== Zymomonas mobilis 2032 proteome across glucose and xylose fermentation stages with and without lignocellulose-derived inhibitors ==

Engineered, xylose-using Zymomonas mobilis 2032 was fermented in two synthetic hydrolysates modelled on concentrated corn stover hydrolysate: one with a mix of 25 lignocellulose-derived inhibitors and one without. The inhibitors include phenolic amides, acids and aldehydes released by pretreatment. Cells were sampled at four stages: mid-glucose, late glucose, about 1 h after glucose ran out, and about 24 h later while xylose was being consumed. The bacterium uses glucose first and only then turns to xylose.

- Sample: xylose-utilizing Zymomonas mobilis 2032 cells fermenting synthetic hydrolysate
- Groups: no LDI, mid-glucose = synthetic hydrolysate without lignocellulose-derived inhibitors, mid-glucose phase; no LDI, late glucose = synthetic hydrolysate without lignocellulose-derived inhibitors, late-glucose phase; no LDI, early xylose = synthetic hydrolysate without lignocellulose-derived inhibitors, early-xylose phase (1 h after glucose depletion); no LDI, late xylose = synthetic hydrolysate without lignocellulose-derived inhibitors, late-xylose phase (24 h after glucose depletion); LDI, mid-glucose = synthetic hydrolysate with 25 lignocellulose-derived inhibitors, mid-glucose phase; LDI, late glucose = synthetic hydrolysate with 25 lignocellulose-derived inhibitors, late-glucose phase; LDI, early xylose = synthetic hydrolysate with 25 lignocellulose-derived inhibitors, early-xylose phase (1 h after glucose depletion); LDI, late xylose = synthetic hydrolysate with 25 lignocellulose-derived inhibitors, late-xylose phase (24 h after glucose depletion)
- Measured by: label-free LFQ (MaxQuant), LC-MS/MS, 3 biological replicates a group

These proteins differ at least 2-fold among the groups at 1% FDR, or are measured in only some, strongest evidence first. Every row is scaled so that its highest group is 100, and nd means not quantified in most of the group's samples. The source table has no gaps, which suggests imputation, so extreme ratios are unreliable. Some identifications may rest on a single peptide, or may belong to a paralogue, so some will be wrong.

gene name	description	no LDI, mid-glucose	no LDI, late glucose	no LDI, early xylose	no LDI, late xylose	LDI, mid-glucose	LDI, late glucose	LDI, early xylose	LDI, late xylose
hpnM	hopanoid biosynthesis associated membrane protein HpnM	74	84	60	17	100	100	68	15
ZMO0283	hydrophobe/amphiphile efflux-1 (HAE1) family RND efflux system transporter	17	19	20	24	75	79	87	100
flgI	Flagellar P-ring protein	100	29	15	11	89	24	6	10
ZMO1403	peptidase M23	100	40	2	4	79	20	8	10
ZMO1728	Uncharacterized protein	66	47	28	8	100	50	31	6
flgA	flagella basal body P-ring formation protein FlgA	71	73	50	14	100	78	45	7
ZMO1671	Uncharacterized protein	79	55	35	12	100	62	41	10
ZMO1976	Secreted protein	100	57	36	12	60	27	23	5
ZMO1026	Uncharacterized protein	93	42	6	5	100	27	5	3
ZMO0282	MFP subunit of RND efflux system transporter	21	22	24	26	97	91	97	100
cccA2	class I cytochrome c	100	72	40	13	98	78	49	9
ZMO0285	NodT family RND efflux system outer membrane lipoprotein	25	20	23	25	95	89	93	100
tolC	TolC family type I secretion outer membrane protein	100	41	48	49	26	11	7	12
ZMO0145	peptidase M28	100	52	43	10	61	36	22	5
ZMO1248	DUF3617 family protein	99	53	28	10	100	59	37	9
ZMO0112	PepSY domain-containing protein	64	71	43	10	100	97	52	10
ZMO0252	major intrinsic protein	100	95	85	55	27	20	18	15
ZMO1392	DUF2141 domain-containing protein	72	89	63	17	78	100	71	15
ZMO1243	Uncharacterized protein ZMO1243	83	88	56	18	100	86	56	12
ZMO0035	ankyrin repeat domain-containing protein	64	76	60	18	77	100	76	16
ZMO1612	toluene tolerance family protein	68	50	29	11	100	56	42	17
ZMO1701	outer membrane lipoprotein carrier protein LolA	92	86	63	21	96	100	65	16
ZMO1655	AhpC/TSA family antioxidant protein	60	80	61	14	88	100	59	17
ZMO0994	Late embryogenesis abundant protein	66	76	62	20	100	90	67	22
ZMO0026	Sel1 domain protein repeat-containing protein	81	44	29	10	100	39	28	10
ZMO0886	DUF192 domain-containing protein	100	76	69	25	95	98	79	21
fliC	flagellin domain-containing protein	89	43	37	17	100	52	38	26
ZMO1522	TonB-dependent receptor	100	43	42	41	36	19	12	9
ZMO1750	inhibitor I42 domain-containing protein	100	93	66	24	90	86	80	18
ZMO1129	Uncharacterized protein	84	71	51	13	96	100	71	19
flgH	Flagellar L-ring protein	94	29	16	13	100	29	18	17
ZMO0137	Sel1 domain protein repeat-containing protein	94	99	76	21	100	98	58	20
ZMO0747	DUF3617 family protein	64	34	23	10	100	41	39	8
ZMO1251	DUF3617 family protein	35	100	37	10	48	37	25	8
fhuE	outer membrane receptor for ferric iron uptake	100	67	59	50	30	16	15	13
ZMO1417	putative DEAD/DEAH box helicase	100	54	28	27	88	50	41	37
flgG	flagellar basal-body rod protein FlgG	26	12	11	30	29	13	25	100
ZMO0276	OstA family protein	100	77	65	33	95	68	56	21
ZMO1511	DUF4167 domain-containing protein	98	52	36	31	100	42	35	25
ZMOp39x018	secreted lipase	65	100	77	32	66	87	62	29
flgE	flagellar hook protein FlgE	86	34	25	33	100	30	27	42
ZMO1779	antibiotic biosynthesis monooxygenase	82	89	84	32	85	100	89	29
ZMO1718	Uncharacterized protein	72	100	79	37	70	87	66	29
ZMO1604	phosphodiesterase I	96	100	78	33	75	64	47	21
hpnH	hopanoid biosynthesis associated radical SAM protein HpnH	100	60	39	36	90	40	28	28
ZMO0979	TonB-dependent receptor	100	45	54	50	20	9	13	9
ZMO1475	TonB-dependent receptor plug domain	100	43	43	42	44	9	16	16
ZMO0920	C-type lysozyme inhibitor domain-containing protein	76	100	92	51	49	89	73	28
lon2	ATP-dependent protease La (LON) substrate-binding domain	35	41	53	100	31	42	59	80
nifR3	putative tRNA dihydrouridine synthase	100	38	21	18	63	29	20	21
cheB2	response regulator receiver modulated CheB methylesterase	56	36	33	27	100	63	54	46
ibpA	heat-shock protein IbpA	31	18	38	100	22	18	56	78
ZMO0068	Sel1 domain protein repeat-containing protein	91	100	74	31	83	80	67	21
ggt	gamma-glutamyltransferase	85	100	82	37	61	68	58	26
ZMO2040	Sel1 domain protein repeat-containing protein	57	55	29	5	100	34	45	10
ZMO1869	ribonuclease I-like protein	97	80	60	35	100	87	71	23
blaP	beta-lactamase	100	98	74	33	100	87	64	28
ZMO0746	DUF1058/SH3 domain-containing protein	74	65	60	22	100	74	61	22
ZMO1373	Uncharacterized protein	24	60	91	71	26	69	100	67
xyrA	xylose reductase	31	52	83	99	38	65	90	100
clcD1	carboxymethylenebutenolidase clcD	82	89	70	30	90	100	81	39
pepX	S9 family peptidase	100	92	86	71	51	45	39	35
ZMO1705	thioredoxin domain-containing protein	36	54	91	100	33	70	91	95
ZMO0853	peptidyl-prolyl cis-trans isomerase cyclophilin type	97	87	73	35	100	86	64	36
gnl	Gluconolactonase	52	46	38	21	100	65	45	23
ZMO0912	DUF885 domain-containing protein	100	80	66	40	64	49	40	22
ZMO1764	murein L,D-transpeptidase YcbB/YkuD-like protein	100	78	69	34	82	64	47	23
ZMO1877	glutamine cyclotransferase	66	77	60	27	82	100	84	31
ZMO0803	sporulation domain protein	100	95	75	32	88	71	57	31
ZMO1334	polyisoprenoid-binding periplasmic YceI-like protein	39	71	68	23	75	100	89	38
ZMO1451	purine nucleoside permease	100	81	67	34	88	65	56	30
ZMO1788	Uncharacterized protein	95	90	78	41	100	73	59	30
ZMO0148	DUF2141 domain-containing protein	100	99	85	33	98	92	75	32
ZMO0267	Aspartyl protease	93	100	78	30	58	90	69	24
ZMO1908	outer membrane protein assembly factor BamE	100	64	43	33	83	53	35	29
mltB	lytic transglycosylase	100	75	29	31	82	54	42	46
ZMO0763	tetratricopeptide domain protein	100	95	75	35	89	92	79	36
ZMOp32x011	hypothetical protein	32	74	90	80	29	84	95	100
ZMO1109	tetratricopeptide-like helical domain-containing protein	74	98	88	43	73	100	82	40
dxs2	1-deoxy-D-xylulose-5-phosphate synthase 2	100	60	38	41	88	46	38	42
ZMOp39x005	RelB antitoxin/Antitoxin DinJ family toxin	27	73	100	64	17	61	79	56
ZMO0840	sporulation domain-containing protein	100	79	65	31	91	86	77	40
hisC4	histidinol-phosphate aminotransferase HisC	100	66	60	27	34	24	26	17
ZMO1473	Uncharacterized protein	81	90	69	34	85	100	73	28
ZMOp39x027	outermembrane autotransporter	76	100	87	77	30	39	43	37
uvrB	UvrABC system protein B	53	67	86	100	39	67	86	93
nrdD	anaerobic ribonucleoside-triphosphate reductase	85	57	33	35	100	50	31	35
apbE	ApbE family lipoprotein	76	100	47	26	70	81	47	29
ZMO0970	purine nucleoside permease	100	84	67	29	72	67	55	25
ZMO1466	putative alpha/beta hydrolase	50	59	82	100	36	54	67	73
hlyD	HlyD family type I secretion membrane fusion protein	100	95	93	97	35	41	40	43
adhA	Alcohol dehydrogenase 1	40	59	82	80	53	87	100	90
cheA1	CheA signal transduction histidine kinase	46	15	15	16	100	21	22	24
nlpD	lipoprotein NlpD	83	71	59	30	100	93	69	28
ZMO0270	Uncharacterized protein	93	100	81	40	95	92	74	37
ZMO1660	Rap1a immunity protein domain-containing protein	62	94	55	20	95	100	63	24
ZMO0264	Aspartyl protease	81	100	74	42	74	79	67	35
miaB	tRNA-2-methylthio-N(6)-dimethylallyladenosine synthase	95	58	43	49	100	80	74	81
nrdF	ribonucleotide-diphosphate reductase subunit beta	61	39	31	30	100	51	42	59
ZMO0509	Uncharacterized protein	53	100	83	28	98	96	81	26
ZMO1291	peptidase S10 serine carboxypeptidase	100	63	63	57	67	46	38	36
ZMO0588	Lipopolysaccharide assembly protein A domain-containing protein	14	38	79	100	11	51	71	70
recR	Recombination protein RecR	23	47	55	73	30	45	69	100
aspB	aspartate/methionine/tyrosine aminotransferase	35	47	53	56	68	87	89	100
thiC	Phosphomethylpyrimidine synthase	64	100	77	62	30	86	73	67
rlpA	rare lipoprotein A RlpA	100	54	17	11	57	27	15	13
ZMO0266	Uncharacterized protein	99	96	69	33	100	71	48	21
fliH	negative regulator of FliI ATPase	69	27	16	17	100	30	24	19
ZMO0435	17 kDa surface antigen	79	99	73	34	87	100	72	35
hrcA	Heat-inducible transcription repressor HrcA	31	31	55	100	32	38	62	83
ZMO0722	endothelin-converting enzyme 1	93	100	90	50	74	77	66	35
ZMO0666	DUF1318 domain-containing protein	95	100	78	36	79	93	77	33
flhA	flagellar biosynthesis protein FlhA	91	52	32	38	100	42	29	31
ihfA	Integration host factor subunit alpha	40	79	100	81	31	68	72	63
ZMO1447	conjugative transfer protein GumN	94	97	63	25	100	95	58	20
mltA	membrane-bound lytic murein transglycosylase A	83	95	84	36	82	100	87	36
ZMO0133	Sel1 domain protein repeat-containing protein	100	54	51	17	94	43	34	44
ZMO1034	calcium-binding EF-hand-containing protein	56	94	86	41	68	100	92	41
ZMO1530	KpsF/GutQ family protein	100	52	32	29	70	45	36	36
ZMO1396	Uncharacterized protein	100	79	36	30	91	59	41	53
ZMO1984	aldo/keto reductase	36	68	75	93	40	80	100	97
pstS	phosphate ABC transporter substrate-binding protein PstS	77	100	97	54	66	85	86	46
ZMO0221	CarD family transcriptional regulator	100	68	43	41	91	62	47	47
flgK	flagellar hook-associated protein FlgK	100	60	46	47	87	42	39	41
mro	aldose 1-epimerase	59	96	100	47	37	82	91	39
cyaB	type I secretion system ATPase	91	85	86	100	40	40	46	47
ZMO1312	PpiC-type peptidyl-prolyl cis-trans isomerase	100	99	83	45	98	96	76	38
ZMO0150	GCN5-related N-acetyltransferase	39	49	65	84	44	66	100	98
ZMO1712	peptidylprolyl isomerase FKBP-type	100	55	54	39	77	51	44	29
ZMO1521	Uncharacterized protein	86	55	43	14	100	39	30	19
ZMO0694	YfdX protein	42	77	92	65	53	100	97	45
fliI	flagellum-specific ATP synthase FliI	98	42	35	35	100	37	31	42
ZMO0805	NLP/P60 protein	56	93	95	100	40	65	61	81
ZMO0561	TonB-dependent receptor plug domain	100	6	64	14	9	11	8	10
ZMOp39x004	hypothetical protein	53	80	65	26	55	100	78	39
ZMO0156	Uncharacterized protein	51	31	38	31	100	58	59	44
pspB	phage shock protein B PspB	32	58	75	97	28	59	82	100
ZMO1681	Uncharacterized transporter ZMO1681	34	40	49	58	55	64	75	100
grxB2	glutaredoxin 2 GrxB family	68	90	90	100	41	80	89	93
ZMO0269	Uncharacterized protein	80	100	85	39	91	99	78	36
ZMO0767	Uncharacterized protein	100	60	52	54	69	35	28	32
mcpA1	methyl-accepting chemotaxis sensory transducer	62	37	36	44	100	57	67	73
ZMO1885	NADH:flavin oxidoreductase	44	63	72	67	51	83	100	87
ZMO1148	YaeT-like component of outer membrane protein assembly complex	100	65	59	50	81	52	47	45
ZMO0061	histidine acid phosphatase	100	77	62	38	87	56	45	34
ZMO0263	Aspartyl protease	80	100	79	41	80	88	70	44
clpB	ATP-dependent chaperone ClpB	47	64	96	97	50	79	100	96
ZMO1174	surface antigen (D15)	100	56	61	56	54	36	31	28
ZMO1380	AraC family transcriptional regulator	28	100	21	18	26	55	35	22
ZMO1989	methylated-DNA--protein-cysteine methyltransferase	47	61	74	81	36	69	99	100
ZMO0290	DUF445 domain-containing protein	41	51	66	90	41	59	83	100
ZMOp32x005	hypothetical protein	41	78	100	72	33	74	88	63
ZMO1068	Preprotein translocase subunit SecD	100	76	51	16	73	81	59	16
ZMO0445	GDSL lipase/esterase	100	94	76	39	95	84	73	43
ZMO1958	Uncharacterized protein	100	76	64	22	83	88	60	27
ZMO0787	glucose-methanol-choline oxidoreductase	75	87	94	100	47	58	63	59
ZMO0265	Uncharacterized protein	77	96	82	46	100	99	73	39
cheR	CheR-type MCP methyltransferase	68	44	39	46	100	60	59	74
hpnD	Presqualene diphosphate synthase	90	77	53	46	100	63	43	45
plsY	Glycerol-3-phosphate acyltransferase	71	35	29	27	100	38	25	29
ZMO0665	YnbE family lipoprotein	33	12	23	100	35	16	19	36
ZMO1593	peptidase M61 domain-containing protein	100	83	76	61	63	55	44	35
ZMO1422	peptidase M16 domain protein	98	100	94	60	77	74	62	38
ZMO0103	beta-lactamase	100	80	73	43	82	65	57	40
ZMO0794	prolyl oligopeptidase	100	83	69	47	84	64	51	37
ZMO1529	multidrug efflux pump subunit AcrA	58	87	92	100	49	60	67	70
ZMO0318	short-chain dehydrogenase/reductase SDR	41	56	63	56	69	100	95	83
ZMO1563	DUF481 domain-containing protein	100	66	55	50	67	35	40	35
ZMO1009	SapC family protein	89	99	100	90	51	64	61	49
serA1	D-3-phosphoglycerate dehydrogenase	48	78	85	88	59	88	92	100
ZMO0659	HAD (haloacid dehalogenase)-superfamily subfamily IB hydrolase	98	63	44	40	100	50	36	43
ZMO0413	YggT family protein	35	56	90	100	27	50	93	85
ZMO0786	Membrane bound FAD containing D-sorbitol dehydrogenase	66	99	97	100	42	65	67	69
sldS	sorbitol dehydrogenase small subunit	35	84	91	100	28	66	85	98
ZMO2041	Sel1 domain protein repeat-containing protein	48	59	100	88	42	59	94	59
pspA	phage shock protein A PspA	44	69	78	100	46	71	84	96
ilvI	acetolactate synthase large subunit	49	72	72	66	61	96	100	90
ZMO1581	antibiotic biosynthesis monooxygenase	36	62	81	72	60	99	100	92
pdxJ	Pyridoxine 5'-phosphate synthase	58	68	92	89	47	73	100	91
ZMO0978	periplasmic binding protein	68	68	62	42	100	67	56	26
bfr2	bacterioferritin	32	61	80	82	30	66	100	76
ZMO1057	GCN5-related N-acetyltransferase	74	57	41	35	100	72	54	42
aroD	type II 3-dehydroquinate dehydratase	100	24	24	29	82	44	21	52
atpH	ATP synthase subunit delta	44	81	100	95	45	88	100	91
qor	quinone oxidoreductase	48	75	85	79	57	96	100	90
flgD	flagellar hook capping protein	77	54	30	51	85	50	38	100
flgM	flagellar biosynthesis anti-sigma factor FlgM	90	73	58	45	100	76	55	48
ZMO0448	cell wall hydrolase SleB	100	16	21	39	61	24	16	36
flgL	flagellin domain protein	100	56	41	41	100	47	43	40
ZMO0429	iron-sulfur cluster assembly accessory protein	49	52	78	100	46	60	89	79
ZMOp36x031	helix-turn-helix XRE super family protein	100	78	38	30	81	48	30	24
ZMO0674	Cupin domain-containing protein	60	88	89	44	68	100	82	34
astD	N-succinylglutamate 5-semialdehyde dehydrogenase	63	81	87	100	44	60	67	75
pspD	putative peripheral inner membrane phage shock protein pspD	39	17	14	91	16	23	50	100
mdoD	glucan biosynthesis protein MdoD	90	100	85	47	82	92	72	37
rfnH	RnfH family protein	100	55	49	54	90	56	50	47
ZMOp32x002	RelB or DinJ-like antitoxin	35	79	91	75	34	82	100	80
ZMO0166	peptidoglycan-associated lipoprotein	53	87	100	95	46	69	81	69
ZMO1875	DUF1476 domain-containing protein	40	57	71	100	39	62	80	83
katE	catalase	49	80	93	82	56	94	100	77
ZMO0921	Uncharacterized protein	95	96	85	48	100	96	88	60
hemH	Ferrochelatase	84	90	98	100	44	51	61	72
ZMO1319	Tetratricopeptide repeat protein	95	100	92	55	86	91	73	43
phoD	Alkaline phosphatase PhoD	86	100	85	54	85	79	66	39
ZMO0693	OsmC family protein	35	75	68	57	54	88	100	60
ZMO1525	multidrug efflux pump subunit TolC	87	100	86	81	71	59	50	47
ZMO1010	DUF4186 domain-containing protein	53	68	76	79	47	92	95	100
ZMO0038	ribosomal protein S30Ae/sigma 54 modulation protein	46	62	89	86	47	74	100	92
apaH2	bis(5'nucleosyl)-tetraphosphatase ApaH	100	83	67	58	90	66	49	39
rpsU	Small ribosomal subunit protein bS21	66	30	35	33	100	38	48	47
ZMOp32x022	SIR2-like protein	46	73	75	87	48	83	92	100
ZMO1423	peptidase M16 domain protein	99	100	91	63	85	82	71	46
ZMO1672	Uncharacterized protein	100	44	29	21	31	28	23	19
ZMO0128	TonB-dependent receptor	100	56	66	63	37	37	23	40
add1	adenosine/AMP deaminase	100	92	81	61	79	68	63	41
fdxA	ferredoxin	100	83	70	59	97	75	64	48
ZMO1147	chaperone protein Skp (OmpH)	71	100	90	44	67	93	77	44
ZMO0628	glycosyl transferase family 2	100	55	46	48	98	59	57	47
phoC	Acid phosphatase	95	100	91	41	76	74	51	38
ZMO1170	antibiotic biosynthesis monooxygenase	51	78	90	87	48	93	96	100
ZMOp33x002	putative Zeta toxin-like kinase	56	88	73	100	43	84	81	96
ZMOp33x017	carboxymuconolactone decarboxylase-like protein	40	57	69	100	36	33	36	54
cca	polynucleotide adenylyltransferase	83	64	57	48	100	73	62	61
serC	phosphoserine aminotransferase	50	90	100	85	62	93	95	82
sldC	sorbitol dehydrogenase cytochrome c subunit	56	84	100	99	49	76	84	79
ZMO1386	5-bromo-4-chloroindolyl phosphate hydrolysis protein	49	66	86	94	54	74	91	100
ZMO0309	short-chain dehydrogenase/reductase SDR	50	63	100	72	48	69	87	61
atpF	ATP synthase F0F1 B/B' subunit	49	77	88	97	59	85	96	100
ZMO1576	short-chain dehydrogenase/reductase SDR	47	74	100	91	54	77	87	68
ZMO1372	short-chain dehydrogenase/reductase SDR	38	84	96	100	40	68	65	74
ZMO0925	cold-shock DNA-binding domain protein	100	72	89	97	39	58	51	62
ZMO0361	Transporter	91	81	82	84	100	52	44	51
ZMO0250	response regulator receiver protein	41	76	82	87	41	74	98	100
ZMO1700	Uncharacterized protein	48	65	76	72	45	93	83	100
ZMO1527	multidrug efflux pump subunit AcrB	73	94	88	100	47	47	58	43
rimM	Ribosome maturation factor RimM	86	62	56	49	100	64	57	55
ZMO1697	HxlR family transcriptional regulator	70	43	58	99	61	33	81	100
ZMOp36x032	hypothetical protein	100	88	50	34	90	65	52	57
nrdA	ribonucleoside-diphosphate reductase alpha subunit	65	50	49	60	100	64	66	80
sod	superoxide dismutase	40	72	85	62	64	100	90	65
ZMO0031	TonB-dependent receptor	100	66	61	70	69	45	46	52
ZMOp32x004	P-loop containing nucleoside triphosphate hydrolase domain protein	50	75	73	88	63	78	83	100
ZMOp39x015	ABC transporte ATPase	50	63	72	81	54	71	76	100
ZMOp32x009	SinI-like DNA-binding domain protein	50	66	87	77	46	83	100	85
ZMO1273	amidohydrolase	95	81	71	52	100	72	57	49
ZMO1880	Uncharacterized protein	100	83	81	58	59	63	57	36
exbD	biopolymer transport protein ExbD/TolR	61	89	98	100	50	74	72	75
ZMO1215	Anti-sigma factor NepR domain-containing protein	30	100	86	61	33	70	73	39
ZMO0116	BadM/Rrf2 family transcriptional regulator	55	74	78	75	42	64	73	100
ZMOp36x028	hypothetical protein	53	80	100	80	48	73	98	65
fliG	flagellar motor switch protein FliG	100	42	47	48	92	48	60	54
ZMO1919	thiol-disulfide isomerase	65	94	100	42	64	79	82	26
ZMOp39x020	hypothetical protein	34	93	100	87	34	69	80	59
ZMO1133	carbonate dehydratase	51	95	95	83	49	100	98	74
mreC	rod shape-determining protein MreC	100	84	84	70	91	68	59	50
ssuA	ABC transporter substrate-binding protein aliphatic sulfonates family SsuA	100	87	93	95	57	59	58	44
cheB1	chemotaxis signal transduction response regulator CheB	65	62	48	49	100	82	73	69
ZMO1305	DUF526 domain-containing protein	46	76	100	85	47	69	83	70
pspC	phage shock protein C PspC	41	50	68	100	45	48	68	77
ruvA	Holliday junction branch migration complex subunit RuvA	100	57	52	52	96	58	50	59
ZMOp33x008	LysR family transcription regulator	69	73	82	100	47	60	61	69
trpGD	glutamine amidotransferase of anthranilate synthase	58	63	73	86	42	69	86	100
mcp	methyl-accepting chemotaxis sensory transducer	78	47	48	49	100	58	58	59
bolA2	BolA family transcriptional regulator	77	87	80	76	80	100	75	43
ZMO1265	DUF1847 domain-containing protein	100	74	68	90	54	46	50	57
ZMO0101	NAD-dependent epimerase/dehydratase	49	97	94	100	47	72	76	77
ZMO1983	SMP-30/Gluconolaconase/LRE domain-containing protein	48	82	99	87	57	98	100	59
ZMO0952	SpoU type tRNA/rRNA methyltransferase	60	77	80	100	45	74	72	90
ZMO0888	resolvase domain-containing protein	50	60	57	75	51	70	71	100
ZMO0472	rpsU-divergently transcribed protein	49	79	88	79	49	100	100	94
ZMO1196	major facilitator superfamily transporter	37	44	60	39	55	100	98	49
ZMO0940	MarR family transcriptional regulator	48	59	63	69	53	67	61	100
ZMOp39x030	hypothetical protein	98	100	56	50	67	72	47	47
ZMOp33x006	acyl-CoA N-acyltransferase	57	70	74	78	41	81	74	100
hpnB	hopene-associated glycosyltransferase HpnB	100	49	38	41	88	43	47	50
ZMO1793	LysR family transcriptional regulator	61	80	94	96	46	95	100	99
ZMO1352	intergral membrane protein	58	53	75	100	68	44	68	78
ahpC	alkyl hydroperoxide reductase	49	69	76	76	83	94	100	96
radC	DNA repair protein RadC	46	47	52	80	68	75	85	100
bolA1	BolA family protein	47	79	100	79	46	69	79	60
tdsD	nitroreductase	46	68	85	71	50	81	83	100
ftsW	cell division protein FtsW	96	83	64	55	100	49	73	53
ZMO0087	Uncharacterized protein	70	79	100	85	45	73	76	70
ZMOp33x019	LysR family transcription regulator	76	68	71	100	51	47	76	80
pth	Peptidyl-tRNA hydrolase	100	60	54	68	69	49	53	60
gntP	Gluconate permease	75	48	51	80	100	54	54	68
ZMO1304	DUF1790 domain-containing protein	100	64	50	62	88	49	54	70
ZMO0508	GCN5-related N-acetyltransferase	86	100	90	93	68	47	46	49
dhbB	isochorismatase hydrolase	49	89	100	81	66	83	79	75
rnfB	electron transport complex RnfABCDGE type B subunit	100	58	69	82	88	49	70	88
pflA1	pyruvate-formate lyase-activating enzyme RflA	64	62	48	72	83	82	86	100

The RND efflux system ZMO0282, ZMO0283 and ZMO0285 is consistently higher at every stage when the inhibitors are present, in keeping with a role in exporting toxic compounds. In contrast, ZMO0252, the HlyD membrane fusion protein and TolC of a type I secretion system are lower. Flagellar proteins such as FlgI, FlgH and flagellin fall steeply from the mid-glucose stage onward in both media, so much of the variation reflects growth phase rather than the inhibitors.